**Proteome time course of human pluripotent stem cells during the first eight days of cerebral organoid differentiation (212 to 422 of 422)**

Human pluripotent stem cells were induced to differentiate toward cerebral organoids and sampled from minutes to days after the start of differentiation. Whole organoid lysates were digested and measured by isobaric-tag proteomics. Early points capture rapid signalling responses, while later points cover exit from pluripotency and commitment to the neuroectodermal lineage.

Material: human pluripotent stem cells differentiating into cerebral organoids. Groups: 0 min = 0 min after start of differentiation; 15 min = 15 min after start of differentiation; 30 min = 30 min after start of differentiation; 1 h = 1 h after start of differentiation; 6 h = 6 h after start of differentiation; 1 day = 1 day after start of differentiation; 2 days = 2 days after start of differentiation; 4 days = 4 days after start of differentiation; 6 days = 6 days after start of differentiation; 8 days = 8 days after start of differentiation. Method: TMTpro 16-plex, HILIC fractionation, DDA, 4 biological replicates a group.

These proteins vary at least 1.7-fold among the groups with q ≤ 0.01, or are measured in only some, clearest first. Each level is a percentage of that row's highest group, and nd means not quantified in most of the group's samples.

gene name,name,0 min,15 min,30 min,1 h,6 h,1 day,2 days,4 days,6 days,8 days
ANXA4,Annexin A4,100,90,94,96,92,81,61,47,42,39
GPC4,Glypican-4,96,95,100,98,93,83,76,51,52,68
OLFML3,Olfactomedin-like protein 3,92,100,100,96,89,50,36,40,31,37
PPP1R18,Phostensin,54,55,53,53,56,63,74,94,99,100
ACTC1/ACTG2/ACTA2/…,"Actin, alpha cardiac muscle 1",40,41,41,43,40,42,33,52,100,95
APRT,Adenine phosphoribosyltransferase,96,99,98,95,100,93,92,68,59,53
PALLD,Palladin,55,55,55,54,57,68,80,90,100,94
CPS1,"Carbamoyl-phosphate synthase [ammonia], mitochondrial",47,54,50,50,53,63,74,94,100,99
MYO1E,Unconventional myosin-Ie,99,100,99,99,96,84,71,61,56,56
SPART,Spartin,58,59,59,57,57,56,60,71,89,100
MRTFB,Myocardin-related transcription factor B,57,57,59,56,57,65,72,88,93,100
TCAF1,TRPM8 channel-associated factor 1,56,55,56,58,58,62,78,97,100,95
SALL4,Sal-like protein 4,72,73,72,72,77,87,100,84,63,50
FGFR1,Fibroblast growth factor receptor 1,97,97,96,100,99,82,74,67,58,56
TRIM36,E3 ubiquitin-protein ligase TRIM36,53,54,55,51,59,60,69,81,86,100
KRT18,"Keratin, type I cytoskeletal 18",97,100,97,100,96,80,65,56,56,51
TYMS,Thymidylate synthase,51,51,52,52,57,66,83,87,100,88
TAGLN,Transgelin,66,66,64,65,64,55,46,67,100,79
PEA15,Astrocytic phosphoprotein PEA-15,57,57,57,57,59,62,72,91,95,100
RRP15,RRP15-like protein,96,92,96,97,100,94,81,66,66,56
FKBP7,Peptidyl-prolyl cis-trans isomerase FKBP7,49,50,50,50,52,61,71,88,96,100
PDLIM5,PDZ and LIM domain protein 5,57,59,58,57,57,63,72,88,99,100
PHPT1,14 kDa phosphohistidine phosphatase,49,55,51,52,53,60,76,71,87,100
GALNT7,N-acetylgalactosaminyltransferase 7,100,100,98,97,97,86,78,58,56,55
PTPRF,Receptor-type tyrosine-protein phosphatase F,64,66,64,64,62,56,57,80,83,100
RALGAPA1,Ral GTPase-activating protein subunit alpha-1,31,53,55,59,46,46,43,56,58,100
FKBP11,Peptidyl-prolyl cis-trans isomerase FKBP11,99,100,100,98,100,87,80,74,58,49
CRMP1,Dihydropyrimidinase-related protein 1,58,59,58,57,57,60,69,83,88,100
ZNF738,Zinc finger protein 738,91,90,85,88,88,92,100,85,64,54
WDR62,WD repeat-containing protein 62,100,91,95,94,96,93,83,62,56,49
PLK1,Serine/threonine-protein kinase PLK1,96,97,97,97,100,97,93,71,63,55
EIF4A2,Eukaryotic initiation factor 4A-II,59,57,60,60,57,68,77,96,98,100
ROR1,Inactive tyrosine-protein kinase transmembrane receptor ROR1,97,100,96,97,98,99,79,63,56,54
LLGL2,LLGL scribble cell polarity complex component 2,96,100,95,95,95,88,90,81,62,50
H3C15,Histone H3.2,57,56,57,57,58,64,70,86,92,100
BUB1,Mitotic checkpoint serine/threonine-protein kinase BUB1,100,93,94,95,90,81,67,61,56,58
SHISA2,Protein shisa-2 homolog,83,91,79,82,69,94,100,45,25,27
CCNB1,G2/mitotic-specific cyclin-B1,96,96,98,98,100,93,87,65,62,55
LZTFL1,Leucine zipper transcription factor-like protein 1,57,58,57,56,59,62,68,79,85,100
H2AC21,Histone H2A type 2-B,54,60,56,55,56,62,69,88,93,100
GSTA4,Glutathione S-transferase A4,52,51,48,48,49,51,59,64,73,100
WBP2,WW domain-binding protein 2,100,100,98,98,98,90,79,57,56,62
H2BC21/H2BC3/H2BC17/…,Histone H2B type 2-E,55,56,54,54,58,62,83,84,94,100
PPP1R1B,Protein phosphatase 1 regulatory subunit 1B,89,98,100,99,89,82,61,48,39,46
PTMS,Parathymosin,36,37,38,32,41,45,80,92,83,100
PDIA5,Protein disulfide-isomerase A5,95,97,100,98,96,94,83,61,54,52
PARVA,Alpha-parvin,56,53,55,57,55,61,69,91,100,94
FN3K,Fructosamine-3-kinase,59,57,61,64,56,56,62,76,93,100
LRRC57,Leucine-rich repeat-containing protein 57,50,51,52,50,52,55,58,66,74,100
KHDRBS3,"KH domain-containing, RNA-binding, signal transduction-associated protein 3",57,55,57,58,58,70,89,100,84,85
EPB41L5,Band 4.1-like protein 5,56,56,56,55,56,62,84,99,100,99
VANGL2,Vang-like protein 2,60,60,59,60,57,66,70,85,90,100
ARSB,Arylsulfatase B,48,47,47,52,49,56,61,74,95,100
IGFBP2,Insulin-like growth factor-binding protein 2,53,60,64,64,55,48,54,83,97,100
CRB2,Protein crumbs homolog 2,41,42,42,43,42,47,55,84,89,100
RAB34,Ras-related protein Rab-34,96,90,100,99,94,81,73,61,57,54
EPHX1,Epoxide hydrolase 1,95,96,98,100,89,76,58,58,55,57
CCDC50,Coiled-coil domain-containing protein 50,57,58,56,55,60,66,67,78,85,100
MXRA7,Matrix-remodeling-associated protein 7,58,58,54,54,54,57,56,76,82,100
POC5,Centrosomal protein POC5,54,57,57,56,57,60,72,99,100,88
SNX18,Sorting nexin-18,53,51,50,55,51,52,60,76,88,100
CTSC,Dipeptidyl peptidase 1,100,99,94,95,82,76,62,56,56,53
GYG1,Glycogenin-1,94,90,100,94,85,72,59,52,52,64
P4HA1,Prolyl 4-hydroxylase subunit alpha-1,51,51,51,51,49,51,65,80,90,100
LDHA,L-lactate dehydrogenase A chain,53,55,54,54,52,48,58,82,91,100
BCOR,BCL-6 corepressor,97,96,97,100,99,82,84,59,49,55
L1CAM,Neural cell adhesion molecule L1,32,35,35,34,35,30,35,38,60,100
CYP2S1,Cytochrome P450 2S1,99,100,100,100,98,85,63,57,49,47
ACP2,Lysosomal acid phosphatase,56,51,57,57,53,59,56,81,94,100
FHL1,Four and a half LIM domains protein 1,56,61,56,56,57,69,80,83,89,100
MGST1,Microsomal glutathione S-transferase 1,98,90,92,100,94,91,77,46,48,35
TCEAL5,Transcription elongation factor A protein-like 5,45,44,42,43,44,50,51,78,81,100
SPRYD4,SPRY domain-containing protein 4,100,96,100,100,99,96,75,70,64,57
CTSV,Cathepsin L2,95,100,95,99,92,77,63,53,51,52
GJA1,Gap junction alpha-1 protein,72,71,75,71,66,56,42,69,100,97
LGALS3BP,Galectin-3-binding protein,96,98,95,94,100,98,86,62,57,57
ARHGEF12,Rho guanine nucleotide exchange factor 12,53,55,53,54,55,55,61,64,79,100
PCDH11X,Protocadherin-11 X-linked,94,92,92,100,94,80,65,53,50,52
COL18A1,Collagen alpha-1(XVIII) chain,58,56,60,59,60,67,90,100,97,93
CA2,Carbonic anhydrase 2,52,55,54,54,59,76,81,80,87,100
SLC25A24,Mitochondrial adenyl nucleotide antiporter SLC25A24,60,59,58,57,58,61,74,83,96,100
H1-4,Histone H1.4,50,52,50,50,53,55,88,83,95,100
FERMT2,Fermitin family homolog 2,87,88,84,86,86,100,95,80,67,57
CD99,CD99 antigen,45,45,49,47,46,47,46,65,74,100
DDR1,Epithelial discoidin domain-containing receptor 1,100,97,96,99,92,81,73,55,54,67
GDI1,Rab GDP dissociation inhibitor alpha,55,52,56,52,52,54,60,73,81,100
PDE3A,"cGMP-inhibited 3',5'-cyclic phosphodiesterase 3A",100,94,98,98,89,88,50,44,40,48
ATAD3B,ATPase family AAA domain-containing protein 3B,100,96,96,94,99,89,85,67,61,54
PALS1,Protein PALS1,56,57,55,55,54,58,67,83,89,100
NMT2,Glycylpeptide N-tetradecanoyltransferase 2,63,60,58,58,61,67,70,87,93,100
GNS,N-acetylglucosamine-6-sulfatase,58,57,55,55,57,57,55,73,87,100
ARL6IP5,PRA1 family protein 3,57,54,58,59,53,58,68,88,94,100
USP47,Ubiquitin carboxyl-terminal hydrolase 47,51,53,52,53,51,54,60,77,82,100
SDC4,Syndecan-4,82,86,100,93,96,81,76,50,54,65
FRYL,Protein furry homolog-like,50,42,46,45,45,44,54,77,100,98
HOOK3,Protein Hook homolog 3,56,60,59,56,59,67,81,84,90,100
MARCKS,Myristoylated alanine-rich C-kinase substrate,54,57,58,55,55,56,48,66,74,100
SLC29A1,Equilibrative nucleoside transporter 1,90,88,93,100,86,71,68,54,46,48
DHCR24,Delta(24)-sterol reductase,94,97,94,97,100,87,79,58,50,49
PRXL2A,Peroxiredoxin-like 2A,55,55,55,54,55,59,74,79,90,100
LRIG1,Leucine-rich repeats and immunoglobulin-like domains protein 1,95,97,94,94,100,83,79,72,59,50
MEST,Mesoderm-specific transcript homolog protein,47,49,52,51,50,63,72,77,87,100
EPB41,Protein 4.1,58,58,59,57,61,68,76,85,90,100
POU5F1,"POU domain, class 5, transcription factor 1",95,94,95,100,91,68,50,48,50,50
LAMP1,Lysosome-associated membrane glycoprotein 1,95,94,99,95,100,95,75,61,50,52
TIMM8B,Mitochondrial import inner membrane translocase subunit Tim8 B,97,91,100,94,89,80,67,56,51,53
ANXA2/ANXA2P2,Annexin A2,49,51,49,49,49,42,39,53,84,100
FAM114A1,Protein NOXP20,100,94,100,95,93,85,68,57,69,92
DPYSL3,Dihydropyrimidinase-related protein 3,81,84,82,85,85,95,100,78,60,52
EPHA4,Ephrin type-A receptor 4,74,76,73,73,75,95,100,65,55,54
HDAC6,Protein deacetylase HDAC6,56,58,56,56,58,62,70,86,88,100
RELA,Transcription factor p65,33,32,31,28,33,36,44,60,90,100
CDK16,Cyclin-dependent kinase 16,55,59,57,60,57,61,60,70,81,100
SCARB2,Lysosome membrane protein 2,63,65,63,61,64,66,63,56,64,100
ZSCAN10,Zinc finger and SCAN domain-containing protein 10,100,96,95,99,94,86,61,45,48,41
CRABP2,Cellular retinoic acid-binding protein 2,57,61,56,53,56,53,57,86,100,100
KRT7,"Keratin, type II cytoskeletal 7",96,91,93,93,100,84,64,44,42,41
ABCC4,ATP-binding cassette sub-family C member 4,48,52,53,59,54,60,65,82,87,100
CD9,CD9 antigen,96,93,92,100,86,70,48,46,43,44
CKB,Creatine kinase B-type,70,71,70,69,71,66,58,50,67,100
DPYSL2,Dihydropyrimidinase-related protein 2,61,61,62,61,60,57,57,62,74,100
NPC1,NPC intracellular cholesterol transporter 1,70,67,69,71,67,60,55,60,79,100
MBP,Myelin basic protein,83,84,100,85,37,30,25,31,30,32
DSC2,Desmocollin-2,63,58,58,57,64,69,81,79,94,100
PLD3,5'-3' exonuclease PLD3,100,97,100,99,94,73,58,68,77,72
COA7,Cytochrome c oxidase assembly factor 7,100,97,93,94,96,93,95,66,66,57
CORO1A,Coronin-1A,55,55,59,58,53,54,59,94,100,93
MAPK4,Mitogen-activated protein kinase 4,55,58,58,59,55,61,71,95,94,100
ATRAID,All-trans retinoic acid-induced differentiation factor,99,94,100,97,95,93,84,67,58,59
VASP,Vasodilator-stimulated phosphoprotein,100,98,98,97,93,78,78,57,55,54
GFAP,Glial fibrillary acidic protein,89,82,100,91,42,35,31,41,36,39
PKNOX1,Homeobox protein PKNOX1,58,54,57,54,55,66,64,85,100,81
PACSIN3,Protein kinase C and casein kinase substrate in neurons protein 3,98,94,100,96,90,73,56,55,56,56
PACSIN1,Protein kinase C and casein kinase substrate in neurons protein 1,95,92,97,100,38,34,29,32,34,38
IDH1,Isocitrate dehydrogenase [NADP] cytoplasmic,88,94,86,87,92,84,100,60,56,60
RENBP,N-acylglucosamine 2-epimerase,100,97,94,98,99,76,62,53,54,56
CLIC6,Chloride intracellular channel protein 6,57,55,60,62,63,53,48,36,70,100
NIN,Ninein,94,100,94,91,92,86,72,58,51,54
OPLAH,5-oxoprolinase,98,89,91,94,100,87,75,56,56,51
HPCAL1/HPCA,Hippocalcin-like protein 1,29,29,30,29,23,22,31,78,91,100
IKBKE,Inhibitor of nuclear factor kappa-B kinase subunit epsilon,93,100,100,93,95,81,64,52,48,51
H2BC5/H2BC15/H2BC9/…,Histone H2B type 1-D,56,61,59,57,71,67,84,80,89,100
SLC7A5,Large neutral amino acids transporter small subunit 1,71,69,78,72,68,52,43,53,100,78
RAB38,Ras-related protein Rab-38,83,79,84,80,81,72,49,66,85,100
TUBB2B,Tubulin beta-2B chain,56,58,59,60,59,61,69,80,85,100
CAPN6,Calpain-6,74,76,72,76,86,100,86,68,50,50
DEF6,Differentially expressed in FDCP 6 homolog,99,95,100,99,100,90,89,79,76,57
IRF2BPL,Probable E3 ubiquitin-protein ligase IRF2BPL,96,98,97,100,94,74,63,56,62,80
GRIA2,Glutamate receptor 2,76,82,100,83,48,44,33,43,36,40
PLP1,Myelin proteolipid protein,84,82,100,89,42,37,39,75,69,72
SCD,Stearoyl-CoA desaturase,100,95,94,96,92,82,89,54,61,66
FOXP4,Forkhead box protein P4,46,45,45,44,52,58,63,75,86,100
NFE2L3/NFE2,Nuclear factor erythroid 2-related factor 3,76,100,91,92,88,71,59,55,58,50
YAP1,Transcriptional coactivator YAP1,60,57,59,58,61,62,69,84,93,100
HMGCS1,"Hydroxymethylglutaryl-CoA synthase, cytoplasmic",96,100,91,97,95,84,87,54,66,84
SH3GL2,Endophilin-A1,77,68,100,85,30,30,26,38,33,35
ROBO1,Roundabout homolog 1,53,51,53,54,56,73,100,78,65,54
ALCAM,CD166 antigen,92,94,90,92,100,99,85,53,48,64
ME3,"NADP-dependent malic enzyme, mitochondrial",43,42,42,43,43,40,58,81,100,76
SKP2,S-phase kinase-associated protein 2,79,79,77,77,83,100,99,80,74,57
H1-3,Histone H1.3,55,55,49,50,55,62,99,87,100,86
SEPTIN3,Neuronal-specific septin-3,67,64,64,64,64,63,55,56,72,100
OPCML,Opioid-binding protein/cell adhesion molecule,93,89,100,99,47,42,33,46,52,54
SYN1,Synapsin-1,92,93,100,96,63,57,46,47,48,50
SFXN5,Sideroflexin-5,96,96,96,100,80,81,62,53,61,66
LIN28A,Protein lin-28 homolog A,80,76,71,74,79,77,100,74,67,53
CRABP1,Cellular retinoic acid-binding protein 1,68,71,69,70,68,60,57,100,99,97
RTL8C/RTL8A/RTL8B,Retrotransposon Gag-like protein 8C,56,53,53,53,56,58,65,66,77,100
CMTM3,CKLF-like MARVEL transmembrane domain-containing protein 3,56,59,54,57,54,45,37,82,87,100
SLC2A3/SLC2A14,"Solute carrier family 2, facilitated glucose transporter member 3",100,96,100,100,95,80,77,58,53,51
PRR14L,Protein PRR14L,100,96,85,94,84,93,97,60,54,43
NEFL,Neurofilament light polypeptide,86,88,100,91,42,35,32,39,45,45
ENO3,Beta-enolase,47,40,45,44,33,34,39,55,86,100
ATP1A3,Sodium/potassium-transporting ATPase subunit alpha-3,85,82,100,91,47,46,39,42,42,44
CEP41,Centrosomal protein of 41 kDa,57,57,64,57,63,63,65,81,90,100
DESI2,Deubiquitinase DESI2,94,99,100,98,94,82,71,69,72,56
ASNS,Asparagine synthetase [glutamine-hydrolyzing],91,92,99,100,89,63,50,54,100,74
CAMK2B,Calcium/calmodulin-dependent protein kinase type II subunit beta,89,85,100,91,43,43,34,38,46,45
PRKCB,Protein kinase C beta type,91,100,97,89,48,42,37,54,44,45
HMGB2,High mobility group protein B2,63,58,56,56,64,63,100,88,98,95
GPM6B,Neuronal membrane glycoprotein M6-b,95,94,100,96,80,77,53,54,68,93
NCS1,Neuronal calcium sensor 1,54,48,52,45,49,49,55,60,81,100
ZFPL1,Zinc finger protein-like 1,56,54,59,57,53,53,53,58,77,100
MALT1,Mucosa-associated lymphoid tissue lymphoma translocation protein 1,88,89,85,100,77,73,73,53,61,65
TMEM14C,Transmembrane protein 14C,57,45,61,62,54,62,45,74,100,86
TAGLN3,Transgelin-3,43,42,45,42,31,35,37,57,72,100
MAPT,Microtubule-associated protein tau,86,87,100,90,53,50,39,55,70,79
S100A4,Protein S100-A4,68,67,67,62,65,80,99,100,72,54
ABR,Active breakpoint cluster region-related protein,57,56,56,52,56,59,67,84,91,100
RHOB,Rho-related GTP-binding protein RhoB,63,60,64,58,55,54,58,69,90,100
DTL,Denticleless protein homolog,88,88,88,81,100,96,89,73,66,57
DCLK1,Serine/threonine-protein kinase DCLK1,79,79,82,82,77,67,57,62,68,100
TSPAN6,Tetraspanin-6,86,94,88,94,92,100,93,57,62,62
HMGN2,Non-histone chromosomal protein HMG-17,58,54,47,53,55,55,100,62,75,85
PMEL,Melanocyte protein PMEL,76,80,78,72,87,100,81,75,55,49
SNAP25,Synaptosomal-associated protein 25,98,86,98,100,64,51,47,54,50,52
CADM2,Cell adhesion molecule 2,87,88,100,93,46,45,44,46,49,50
SLC8A2,Sodium/calcium exchanger 2,88,81,100,86,63,56,43,56,51,52
GNAO1,Guanine nucleotide-binding protein G(o) subunit alpha,92,91,100,96,75,76,71,68,54,59
BST2,Bone marrow stromal antigen 2,100,97,97,92,91,82,87,81,74,57
CAMK2A,Calcium/calmodulin-dependent protein kinase type II subunit alpha,93,92,100,95,54,52,49,59,59,62
FNIP1,Folliculin-interacting protein 1,65,68,69,67,58,59,49,73,81,100
SNCA,Alpha-synuclein,92,90,100,94,66,62,53,64,81,95
RPL18A,Large ribosomal subunit protein eL20,80,97,68,69,80,76,100,60,47,50
PLIN2,Perilipin-2,77,77,77,77,78,71,57,92,100,83
STX1B,Syntaxin-1B,96,97,100,95,71,67,56,59,60,69
SLC7A11,Cystine/glutamate transporter,93,98,98,97,100,100,63,82,75,55
PTMA,Prothymosin alpha,51,52,63,65,55,52,100,62,60,81
FBLN1,Fibulin-1,57,58,61,63,62,63,82,100,78,73
STOM,Stomatin,82,84,84,79,90,98,100,82,63,52
ZNF22,Zinc finger protein 22,54,54,52,58,61,65,55,70,100,81